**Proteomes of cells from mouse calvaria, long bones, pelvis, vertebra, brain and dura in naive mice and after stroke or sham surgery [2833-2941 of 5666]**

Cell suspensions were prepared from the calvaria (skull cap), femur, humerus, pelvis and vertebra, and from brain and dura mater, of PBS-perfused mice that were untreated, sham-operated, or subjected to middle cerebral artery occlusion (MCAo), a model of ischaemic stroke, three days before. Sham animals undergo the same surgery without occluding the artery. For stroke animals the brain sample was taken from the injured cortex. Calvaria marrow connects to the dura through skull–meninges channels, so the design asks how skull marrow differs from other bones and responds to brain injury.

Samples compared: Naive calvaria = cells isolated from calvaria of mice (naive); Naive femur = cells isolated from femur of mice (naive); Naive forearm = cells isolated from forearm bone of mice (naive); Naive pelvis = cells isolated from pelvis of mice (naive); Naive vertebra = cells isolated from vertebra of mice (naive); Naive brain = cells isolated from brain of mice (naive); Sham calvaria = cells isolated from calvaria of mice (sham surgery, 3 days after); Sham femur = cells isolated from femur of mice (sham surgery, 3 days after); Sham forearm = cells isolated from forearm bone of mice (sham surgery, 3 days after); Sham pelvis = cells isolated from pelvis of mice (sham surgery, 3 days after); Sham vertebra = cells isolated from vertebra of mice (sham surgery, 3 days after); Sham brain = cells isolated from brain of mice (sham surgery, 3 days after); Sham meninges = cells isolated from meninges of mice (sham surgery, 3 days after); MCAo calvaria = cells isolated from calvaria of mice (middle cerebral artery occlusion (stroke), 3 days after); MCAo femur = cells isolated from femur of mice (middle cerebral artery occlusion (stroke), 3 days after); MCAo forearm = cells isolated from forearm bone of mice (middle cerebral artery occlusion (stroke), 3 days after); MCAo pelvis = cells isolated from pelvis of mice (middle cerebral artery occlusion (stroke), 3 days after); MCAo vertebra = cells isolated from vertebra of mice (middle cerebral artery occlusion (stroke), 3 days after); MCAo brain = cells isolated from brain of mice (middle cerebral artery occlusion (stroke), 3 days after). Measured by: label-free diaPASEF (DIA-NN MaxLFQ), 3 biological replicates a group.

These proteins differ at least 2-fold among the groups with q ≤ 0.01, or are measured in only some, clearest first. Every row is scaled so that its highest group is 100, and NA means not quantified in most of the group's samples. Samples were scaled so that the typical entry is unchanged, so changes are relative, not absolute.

| symbol | Naive calvaria | Naive femur | Naive forearm | Naive pelvis | Naive vertebra | Naive brain | Sham calvaria | Sham femur | Sham forearm | Sham pelvis | Sham vertebra | Sham brain | Sham meninges | MCAo calvaria | MCAo femur | MCAo forearm | MCAo pelvis | MCAo vertebra | MCAo brain |
| --- | --- | --- | --- | --- | --- | --- | --- | --- | --- | --- | --- | --- | --- | --- | --- | --- | --- | --- | --- |
| Wipi2 | 63 | 41 | 47 | 45 | 35 | 100 | NA | 39 | 36 | 36 | 26 | 58 | NA | NA | 32 | 47 | 49 | 33 | 88 |
| Arhgef2 | 51 | 62 | 60 | 53 | 42 | 87 | 73 | 65 | 64 | 56 | 52 | 93 | NA | 59 | 61 | 62 | 67 | 55 | 100 |
| Hemk2 | NA | 24 | 24 | 24 | 25 | 20 | NA | 20 | 21 | NA | 12 | NA | NA | NA | 100 | 21 | 21 | 16 | 34 |
| Cd200r1 | NA | 23 | 22 | 23 | 20 | NA | 100 | 12 | 15 | 13 | 12 | NA | NA | 75 | 38 | 23 | 24 | 18 | 19 |
| Prkce | 32 | 37 | 33 | 33 | 32 | 85 | 40 | 34 | 31 | 29 | 27 | 100 | NA | NA | 32 | 42 | 40 | 31 | 69 |
| Gpt | NA | NA | NA | NA | 26 | 100 | NA | NA | NA | NA | 22 | 84 | NA | NA | NA | NA | NA | 24 | 98 |
| Trpv2 | 26 | 29 | 28 | 43 | 26 | 100 | NA | 37 | 44 | 37 | 41 | 98 | NA | NA | 72 | 32 | 33 | 34 | 85 |
| Mlycd | NA | NA | 20 | NA | 84 | 100 | NA | 16 | 37 | 34 | 77 | 50 | 94 | NA | 88 | 28 | 39 | 79 | 64 |
| Trim37 | NA | NA | NA | 88 | NA | 77 | NA | NA | NA | NA | 32 | 68 | NA | NA | NA | NA | 17 | NA | 100 |
| Ptpn18 | 18 | 74 | 53 | 62 | 44 | NA | 67 | 89 | 100 | 81 | 66 | NA | NA | 52 | 32 | 53 | 43 | 26 | NA |
| Ube2v2 | NA | 41 | 37 | 45 | 37 | 100 | NA | NA | NA | 18 | 21 | NA | NA | NA | 38 | 26 | NA | NA | 89 |
| Edem3 | NA | 50 | 38 | 29 | 32 | NA | NA | 40 | 37 | 18 | 34 | NA | NA | NA | 100 | 30 | 41 | 26 | NA |
| Ksr2 | NA | 14 | 19 | 28 | 47 | 33 | 49 | 20 | 21 | 36 | 100 | 38 | NA | NA | 38 | 30 | 26 | 99 | 23 |
| Hspb7 | NA | NA | 16 | 25 | 52 | NA | NA | NA | 21 | 19 | 63 | NA | NA | NA | NA | 32 | NA | 100 | NA |
| Thyn1 | 27 | 40 | 35 | 44 | 36 | NA | 61 | 40 | 39 | 45 | 32 | NA | NA | NA | 100 | 31 | 28 | 24 | 15 |
| Fcgrt | NA | 37 | 29 | 27 | 46 | NA | 14 | 47 | 38 | 32 | 32 | 20 | 100 | 35 | 59 | 39 | 26 | 26 | 18 |
| Cmc2 | NA | 38 | 29 | 27 | 29 | 31 | 60 | 51 | 77 | 56 | 80 | 88 | 41 | NA | 100 | 68 | 42 | 44 | 87 |
| Ap1g2 | 83 | 63 | 71 | 61 | 47 | 45 | 87 | 69 | 54 | 64 | 47 | NA | NA | 67 | 100 | 56 | 81 | 60 | 24 |
| Kti12 | 78 | 53 | 42 | 39 | 28 | 21 | 48 | 59 | 67 | 63 | 46 | 28 | NA | 83 | 87 | 100 | 67 | 61 | 17 |
| 4930512M02Rik | 34 | 20 | 27 | 25 | 33 | 25 | 75 | 33 | 34 | 38 | 35 | NA | 38 | 100 | 45 | 43 | 31 | 45 | 26 |
| Chchd10 | NA | NA | NA | NA | 23 | 28 | NA | NA | NA | 11 | 20 | 37 | NA | NA | NA | NA | NA | 27 | 100 |
| Ccdc127 | NA | NA | NA | NA | 38 | 69 | NA | NA | NA | NA | 32 | 84 | 44 | NA | NA | NA | 16 | 40 | 100 |
| Fam184a | 67 | 55 | 48 | NA | 73 | 32 | 75 | 57 | 40 | 57 | 86 | 31 | 39 | 92 | NA | 100 | 85 | 95 | 27 |
| Rap1a/Rap1b | 60 | 61 | 73 | 57 | 66 | 73 | 29 | 41 | 35 | 35 | 37 | 40 | 45 | 100 | 53 | 86 | 84 | 68 | 90 |
| Trappc6b | 42 | 30 | 35 | 30 | 38 | 100 | 29 | 29 | 33 | 28 | 26 | 42 | NA | NA | 87 | 28 | 27 | 36 | 59 |
| Rabep1 | 19 | 13 | 11 | 14 | 30 | 33 | NA | 8 | 11 | 9 | 11 | 36 | 41 | 100 | 7 | 6 | 11 | NA | 57 |
| Gfer | NA | 38 | 44 | 30 | 82 | 75 | NA | 43 | 62 | 41 | 63 | 87 | 89 | NA | 73 | 43 | 25 | 39 | 100 |
| Abcg2 | 38 | 40 | 37 | 33 | 45 | 71 | 18 | 33 | 31 | 40 | 43 | 63 | 100 | 23 | 47 | 20 | 22 | 29 | 45 |
| Manba | 92 | 68 | 74 | 65 | 81 | 31 | 91 | 80 | 67 | 93 | 79 | NA | 84 | 73 | 100 | 81 | 80 | 69 | 15 |
| Lclat1 | 59 | 35 | 37 | 37 | 52 | 100 | NA | 35 | 25 | 39 | 47 | 73 | NA | NA | NA | 31 | 33 | 41 | 61 |
| Nlrx1 | 47 | 43 | 47 | 45 | 100 | 58 | 82 | 47 | 60 | 71 | 90 | 39 | 83 | 48 | 95 | 65 | 62 | 100 | 34 |
| Tnpo2 | 60 | 36 | 42 | 37 | 31 | 100 | NA | 41 | 37 | 36 | 34 | 59 | NA | 29 | 98 | 40 | 54 | 38 | 99 |
| Usp19 | 28 | 48 | 47 | 54 | 45 | 44 | 51 | 39 | 34 | 41 | 30 | 24 | 15 | 44 | 100 | 37 | 36 | 39 | 29 |
| Pef1 | 46 | 45 | 49 | 49 | 52 | 81 | 45 | 31 | 37 | 38 | 46 | 73 | 50 | 40 | 29 | 53 | 48 | 44 | 100 |
| Nf1 | NA | 17 | 30 | 49 | 32 | 81 | NA | NA | NA | NA | 18 | 77 | 31 | NA | 100 | 56 | NA | 52 | 54 |
| Cdv3 | 33 | 72 | 68 | 64 | 48 | 37 | 48 | 79 | 94 | 75 | 66 | 82 | NA | 42 | 33 | 64 | 41 | 24 | 100 |
| Rars1 | 100 | 75 | 82 | 83 | 75 | 70 | 73 | 89 | 85 | 81 | 67 | 50 | 39 | 87 | 78 | 89 | 100 | 94 | 42 |
| Vti1b | 18 | 40 | 33 | 37 | 31 | 38 | 20 | 34 | 31 | 36 | 27 | 63 | 29 | 17 | 29 | 34 | 29 | 24 | 100 |
| Stub1 | 39 | 45 | 51 | 47 | 40 | 81 | 38 | 43 | 44 | 50 | 43 | 73 | 57 | 38 | 35 | 43 | 51 | 38 | 100 |
| Gtf2i | 48 | 61 | 61 | 55 | 51 | 18 | 36 | 52 | 48 | 52 | 38 | 24 | 49 | 52 | 100 | 57 | 55 | 41 | 30 |
| Tmem160 | 45 | 39 | 35 | 35 | 48 | 100 | NA | 15 | 25 | 20 | 36 | 45 | 36 | NA | 39 | 24 | 27 | 39 | 73 |
| Lama1 | 23 | 14 | 27 | 22 | 33 | 14 | NA | 40 | 63 | 80 | 100 | 20 | NA | 29 | NA | 44 | 28 | 66 | NA |
| Mafg | NA | 45 | 46 | 51 | 50 | NA | NA | 56 | 44 | 56 | 36 | NA | NA | 24 | 100 | 48 | 46 | 62 | NA |
| Rps9 | 100 | 33 | 50 | 39 | 57 | 39 | 49 | 61 | 45 | 46 | 53 | 26 | 33 | 57 | 24 | 35 | 39 | 94 | 19 |
| Usp15 | 83 | 94 | 100 | 91 | 84 | 56 | 51 | 78 | 68 | 75 | 58 | 34 | 31 | 61 | 72 | 81 | 70 | 64 | 45 |
| Luc7l3 | 43 | 98 | 79 | 94 | 73 | NA | 28 | 88 | 81 | 91 | 71 | 34 | 42 | 45 | 43 | 87 | 75 | 100 | NA |
| Uba5 | 66 | 38 | 48 | 47 | 40 | 100 | NA | 36 | 26 | 37 | 32 | 36 | NA | 49 | 40 | 38 | 40 | 43 | 55 |
| Smim11 | 52 | 83 | 96 | 84 | 100 | 23 | 38 | 77 | 84 | 52 | 71 | 29 | 70 | 37 | 30 | 32 | 43 | 45 | 26 |
| Ccdc47 | 53 | 19 | 19 | 18 | 23 | 20 | 40 | 20 | 19 | 20 | 20 | 20 | 45 | 100 | 11 | 23 | 23 | 26 | 25 |
| Adar | 36 | 61 | 56 | 72 | 70 | NA | 24 | 45 | 39 | 56 | 54 | NA | 26 | 33 | 59 | 62 | 54 | 100 | NA |
| Myo6 | NA | NA | NA | NA | 28 | 77 | NA | NA | NA | NA | 32 | 57 | 100 | NA | NA | NA | NA | NA | 59 |
| Larp1 | 59 | 96 | 84 | 85 | 71 | 33 | 58 | 97 | 100 | 88 | 76 | 49 | NA | 54 | 86 | 90 | 69 | 62 | 53 |
| Tbc1d13 | 20 | 27 | 23 | 23 | 19 | 13 | 13 | 21 | 16 | 20 | 14 | 11 | 42 | 100 | 34 | 17 | 24 | 20 | 13 |
| Igfbp6 | 79 | 29 | 33 | 36 | 36 | 30 | 100 | 17 | 37 | 33 | 29 | 15 | 95 | 63 | 18 | 16 | 32 | 39 | 42 |
| Hnrnph2 | 63 | 71 | 78 | 70 | 63 | 17 | 75 | 86 | 81 | 94 | 67 | 36 | 55 | 58 | 63 | 90 | 100 | 97 | 48 |
| Pmvk | 52 | 96 | 96 | 100 | 81 | 68 | NA | 60 | 67 | 52 | 46 | 19 | NA | NA | 92 | 54 | 73 | 71 | 34 |
| Stk39 | NA | NA | NA | NA | NA | 76 | NA | 10 | NA | NA | 20 | 77 | 62 | NA | NA | NA | NA | 18 | 100 |
| Rabl3 | 36 | 34 | 37 | 34 | 37 | 56 | 24 | 52 | 28 | 21 | 25 | 64 | 24 | 45 | 26 | 43 | 52 | 41 | 100 |
| Txndc17 | 50 | 77 | 74 | 71 | 57 | 44 | 41 | 79 | 74 | 77 | 69 | 57 | 28 | 62 | 100 | 65 | 86 | 70 | 61 |
| Ccdc30 | 30 | 83 | 60 | 67 | 75 | NA | NA | 88 | 100 | 74 | 86 | NA | NA | 28 | 90 | 66 | 58 | 58 | NA |
| Erp44 | 47 | 53 | 56 | 50 | 54 | 37 | 70 | 61 | 69 | 74 | 68 | 63 | 100 | 54 | 63 | 57 | 66 | 56 | 56 |
| Mars2 | NA | NA | NA | NA | 47 | 82 | NA | 23 | 28 | 32 | 31 | 100 | NA | NA | NA | NA | 25 | 56 | 46 |
| Hk3 | 74 | 67 | 67 | 66 | 54 | NA | 62 | 74 | 74 | 67 | 66 | NA | NA | 89 | 75 | 91 | 100 | 81 | NA |
| Shfl | NA | NA | NA | NA | NA | 7 | 100 | NA | NA | NA | NA | 34 | NA | NA | 44 | NA | NA | 22 | 27 |
| Gart | 52 | 58 | 63 | 59 | 49 | 31 | 62 | 70 | 74 | 58 | 60 | 33 | 25 | 62 | 100 | 76 | 80 | 62 | 24 |
| Uggt1 | 89 | 71 | 74 | 74 | 89 | 50 | 72 | 74 | 73 | 84 | 85 | 47 | 66 | 82 | 90 | 78 | 100 | 86 | 41 |
| Impdh1 | 41 | 41 | 54 | 44 | 35 | 13 | 45 | 45 | 57 | 43 | 48 | 30 | 41 | 87 | 100 | 41 | 53 | 32 | 22 |
| Ythdc1 | 52 | 100 | 60 | 67 | 49 | NA | NA | 50 | 40 | 37 | 35 | 23 | NA | NA | 33 | 52 | 47 | 32 | NA |
| Ctps2 | 69 | 38 | 44 | 40 | 40 | 25 | 53 | 42 | 35 | 39 | 28 | 24 | 52 | NA | 100 | 40 | 43 | 42 | 18 |
| Acss1 | 100 | 67 | 68 | 71 | 89 | 60 | 92 | 58 | 57 | 70 | 97 | 55 | NA | 56 | 49 | 55 | 66 | 87 | 48 |
| Cisd3 | NA | NA | NA | NA | 39 | 51 | NA | NA | 25 | 24 | 89 | 88 | 84 | NA | NA | NA | NA | 43 | 100 |
| Tbc1d10b | 55 | 31 | 30 | 32 | 36 | 56 | 68 | 42 | 46 | 40 | 42 | 100 | NA | 31 | 53 | 31 | 29 | 32 | 59 |
| Ugp2 | 53 | 41 | 49 | 49 | 76 | 100 | 48 | 40 | 49 | 51 | 82 | 77 | 32 | 60 | 65 | 55 | 62 | 93 | 72 |
| Nfasc | NA | NA | 11 | NA | 15 | 81 | NA | NA | NA | NA | 8 | 97 | 26 | NA | NA | NA | NA | NA | 100 |
| Slc29a1 | 83 | 75 | 81 | 100 | 70 | 22 | 37 | 61 | 68 | 60 | 57 | 34 | 66 | 32 | 48 | 43 | 51 | 42 | 22 |
| Timm29 | 29 | 30 | 26 | 33 | 39 | 100 | 34 | 29 | 31 | 33 | 48 | 71 | 34 | NA | 34 | 28 | 30 | 41 | 92 |
| Ubl4a | 32 | 67 | 55 | 60 | 50 | 63 | 23 | 69 | 67 | 56 | 44 | 77 | 34 | 29 | 49 | 53 | 48 | 39 | 100 |
| Lztfl1 | NA | 26 | 21 | 21 | 21 | 30 | NA | 23 | 15 | 22 | NA | 53 | 100 | NA | NA | 19 | 24 | NA | 51 |
| Lamp5 | NA | NA | NA | NA | NA | 74 | NA | NA | NA | NA | 18 | 73 | NA | NA | NA | NA | NA | NA | 100 |
| Sppl2a | NA | 34 | 35 | 38 | 36 | NA | NA | 31 | 34 | 31 | 28 | 19 | NA | 44 | 100 | 38 | 41 | 30 | NA |
| Ptges3l | NA | 59 | 49 | 53 | 100 | 69 | 38 | NA | 26 | 22 | NA | NA | NA | NA | 36 | 34 | 28 | 66 | 48 |
| Cdip1 | NA | NA | NA | NA | NA | 26 | NA | NA | NA | NA | NA | 100 | NA | NA | NA | NA | NA | NA | 50 |
| Kyat3 | NA | NA | 28 | 30 | 65 | 86 | NA | 30 | 32 | 38 | 60 | 64 | 92 | NA | 96 | 38 | 100 | 63 | 64 |
| Cntn6 | 32 | 26 | 37 | 26 | 61 | 81 | 29 | 47 | 28 | 25 | 37 | 80 | 46 | 43 | 25 | 54 | 53 | 100 | 87 |
| Lypla1 | 38 | 44 | 65 | 53 | 54 | 41 | 39 | 76 | 61 | 70 | 81 | 48 | 30 | 50 | 100 | 80 | 75 | 71 | 56 |
| Sgf29 | 46 | 75 | 67 | 68 | 54 | 22 | NA | 60 | 53 | 81 | 54 | NA | NA | 44 | 100 | 66 | 64 | 64 | 36 |
| Unc79 | 28 | 37 | 40 | 37 | 96 | 62 | 25 | 40 | 25 | 30 | 46 | 59 | 100 | 38 | 46 | 50 | 54 | 67 | 73 |
| Igtp | 47 | 54 | 58 | 45 | 50 | 34 | 37 | 49 | 42 | 41 | 40 | 28 | 20 | 42 | 100 | 51 | 48 | 43 | 30 |
| Dnah6 | 20 | 20 | 23 | 20 | 28 | 9 | 100 | 20 | 17 | 18 | 14 | NA | NA | 80 | 25 | 25 | 31 | 22 | 23 |
| Aldh1l1 | NA | NA | NA | NA | NA | 100 | NA | 86 | 88 | 33 | 13 | 87 | NA | NA | NA | 38 | 37 | NA | 65 |
| Ten1 | 100 | 68 | 92 | 87 | 72 | NA | 62 | 36 | 51 | 43 | 24 | NA | NA | 43 | 46 | 49 | 48 | 30 | NA |
| Mars1 | 100 | 83 | 93 | 83 | 76 | 45 | 82 | 86 | 83 | 67 | 76 | 44 | NA | 73 | 88 | 82 | 88 | 88 | 41 |
| Cracr2b | 21 | NA | 10 | 12 | 14 | NA | 100 | 11 | 9 | 9 | 12 | NA | 28 | 29 | 10 | 19 | 8 | 14 | NA |
| Bcl2l1 | 46 | 49 | 43 | 41 | 40 | 50 | NA | 35 | 25 | 31 | 24 | 62 | 42 | 28 | NA | 32 | 31 | 25 | 100 |
| Snx33 | NA | 45 | 61 | 49 | 64 | 29 | NA | 77 | 94 | 100 | 98 | NA | NA | 50 | 48 | 51 | 88 | 58 | NA |
| Marchf5 | 60 | 41 | 44 | 51 | 54 | 96 | NA | 39 | 25 | 36 | 45 | 57 | 100 | NA | 23 | 35 | 31 | 55 | 61 |
| Nrgn | NA | NA | NA | NA | NA | 15 | NA | NA | NA | NA | NA | 100 | NA | NA | NA | NA | NA | NA | 28 |
| Zmat2 | 27 | 60 | 53 | 45 | 41 | NA | 54 | 95 | 100 | 83 | 68 | 36 | 45 | NA | 51 | 61 | 36 | 28 | 26 |
| Pggt1b | NA | 31 | 26 | 25 | 32 | 100 | NA | 22 | NA | NA | 23 | NA | NA | NA | 32 | 24 | 26 | 32 | NA |
| Ccdc71 | NA | NA | NA | 9 | NA | NA | 100 | 27 | 53 | 33 | 64 | NA | 30 | 15 | 59 | 16 | 21 | 19 | NA |
| Cap1 | 68 | 57 | 82 | 58 | 55 | 46 | 100 | 82 | 82 | 67 | 71 | 35 | 37 | 87 | 55 | 88 | 97 | 80 | 54 |
| Braf | NA | 32 | 22 | 29 | 22 | 69 | NA | 21 | 19 | 21 | 22 | 74 | NA | NA | 21 | 31 | 28 | 26 | 100 |
| Steap3 | 84 | 91 | 90 | 92 | 100 | 16 | 30 | 86 | 70 | 75 | 67 | 61 | 50 | 27 | 75 | 71 | 60 | 52 | NA |
| Shtn1 | NA | 13 | NA | NA | NA | 20 | NA | 12 | 19 | 15 | NA | 36 | NA | NA | 100 | NA | 22 | NA | 28 |
| Gzma | 34 | 22 | 14 | 23 | 21 | NA | 74 | 21 | 34 | 32 | 38 | NA | NA | 100 | 27 | 26 | 21 | 78 | NA |
| Reps1 | NA | 43 | 39 | 36 | 33 | 49 | NA | 32 | 38 | 32 | 36 | 73 | NA | 44 | 53 | 37 | 34 | 41 | 100 |
| Ift56 | 84 | 84 | 100 | 90 | 81 | 43 | 40 | 73 | 78 | 74 | 52 | 33 | 81 | 38 | 53 | 64 | 81 | 56 | NA |
| Pirb | NA | 27 | 26 | 34 | 28 | NA | 71 | 44 | 51 | 46 | 55 | NA | NA | 100 | 47 | 73 | 86 | 71 | NA |
| Trim72 | NA | NA | 30 | 37 | 94 | NA | NA | NA | 30 | 35 | 99 | NA | NA | NA | NA | 36 | 40 | 100 | NA |